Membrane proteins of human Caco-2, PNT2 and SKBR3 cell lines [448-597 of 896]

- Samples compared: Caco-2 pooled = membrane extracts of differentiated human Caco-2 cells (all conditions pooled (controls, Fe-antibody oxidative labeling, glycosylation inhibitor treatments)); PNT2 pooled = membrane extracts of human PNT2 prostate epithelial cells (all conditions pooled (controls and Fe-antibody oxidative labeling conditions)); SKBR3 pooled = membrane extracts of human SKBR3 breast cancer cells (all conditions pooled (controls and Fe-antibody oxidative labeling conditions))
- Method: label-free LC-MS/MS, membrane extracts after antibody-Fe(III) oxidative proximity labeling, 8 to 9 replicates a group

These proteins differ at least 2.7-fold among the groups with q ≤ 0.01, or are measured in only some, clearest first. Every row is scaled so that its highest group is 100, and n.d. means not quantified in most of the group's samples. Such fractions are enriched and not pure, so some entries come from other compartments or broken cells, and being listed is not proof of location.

symbol,Caco-2 pooled,PNT2 pooled,SKBR3 pooled
NUP62,100,44,18
TMED9,70,100,32
RBMX,24,100,98
IDH2,57,28,100
YWHAZ,100,78,25
HACD2,46,100,29
SLC44A1,100,29,35
ANO10,36,100,22
DLST,100,28,55
NDUFAF2,100,20,30
NVL,n.d.,18,100
DYNC1LI2,21,100,n.d.
SHMT2,100,30,64
HSPE1,100,20,31
DHRS3,19,87,100
DKC1,24,73,100
ATL2,100,49,27
CCDC51,100,59,27
IPO4,21,100,37
RBM28,n.d.,35,100
ERP29,100,22,22
STX12,75,100,32
TPD52L2,100,24,20
YARS2,100,20,62
PGK1,100,25,40
RPS17,32,59,100
LMNA,37,85,100
PPP1CA,100,66,30
YIF1A,100,94,22
EEF1A1,36,100,45
LNPK,100,27,41
ECE1,59,100,31
HDLBP,23,100,81
GNA11,100,43,34
RHOA,100,54,34
GOLT1B,100,26,22
PPT1,n.d.,13,100
FARP1,100,23,24
IGSF3,29,21,100
RRP12,27,100,65
SCFD1,21,98,100
CARMIL1,27,31,100
RP2,100,21,31
ATP9A,71,22,100
PTBP1,30,100,50
RECQL,28,70,100
HSD17B10,100,23,46
ABCF1,33,90,100
RAVER1,29,100,18
QARS1,26,77,100
SRP68,29,66,100
VMP1,100,74,32
RAP1B,100,12,34
TMX3,28,100,55
LBR,100,89,37
LYN,24,100,n.d.
RTCB,28,80,100
PDIA5,100,20,n.d.
ADNP,29,20,100
REEP5,36,55,100
MFN2,100,51,24
GOLIM4,100,76,34
LDLR,22,100,n.d.
NARS1,n.d.,24,100
SYNJ2BP,100,69,32
RANBP2,29,100,85
ABCC1,31,100,40
SON,29,84,100
LUC7L2,15,56,100
ARHGEF2,21,25,100
STAG2,24,100,67
CLN6,26,100,55
CCT8,27,100,86
HADHB,100,34,81
ATP6V1A,18,26,100
POTEE,24,100,33
VARS1,27,71,100
SLC27A4,27,82,100
CYP20A1,100,45,25
ATP11B,100,25,n.d.
RBM25,24,100,65
CCT5,37,100,89
GPAT3,27,100,n.d.
RPSA,24,37,100
DDX21,30,71,100
SYPL1,80,30,100
TMT1A,28,n.d.,100
NNT,100,38,n.d.
CCAR2,22,100,24
SIGIRR,100,26,n.d.
RPL37A,33,100,72
JAGN1,100,84,20
MISP,29,71,100
PAK4,40,21,100
HNRNPA3,28,100,53
MPC2,100,31,76
UBE4A,100,25,n.d.
KIAA2013,100,79,29
EIF3L,27,100,80
PSMC2,27,100,99
PCBP2,31,100,91
RPL35,37,87,100
H2AX,9,16,100
PTK7,100,35,n.d.
SRP72,18,29,100
EIF5A,32,89,100
PLIN3,100,79,28
ASS1,27,n.d.,100
RPL23,35,100,68
PDIA4,100,60,30
CDKAL1,24,100,45
HIP1R,28,100,54
SLC20A1,36,100,n.d.
NUP133,27,100,27
DYNC1LI1,27,95,100
KIF5B,100,81,36
ALG11,100,45,31
RBM39,36,100,79
SLC25A15,100,34,47
IST1,100,25,n.d.
SMARCD2,n.d.,27,100
MAL2,50,37,100
TMEM70,26,49,100
EML4,100,18,65
LAMB3,100,35,n.d.
B3GAT3,100,27,52
ITM2B,100,30,n.d.
EMC7,80,100,30
NOP9,27,100,85
MKI67,29,100,33
SUN2,49,100,31
NAT10,34,100,83
PRDX1,100,34,96
ICMT,28,100,67
IDH3A,100,34,72
TMEM30A,100,30,n.d.
HMGA1,n.d.,100,26
POP1,n.d.,100,30
EIF2AK2,29,64,100
LARP1,n.d.,26,100
SOAT1,42,100,28
ATP5PO,100,36,92
ECPAS,29,98,100
ERBIN,100,92,27
PDCD6,34,22,100
RAB1A,100,34,22
CCNY,100,20,n.d.
GOT2,100,16,51
RAB1B,35,100,98
PLCD3,100,40,26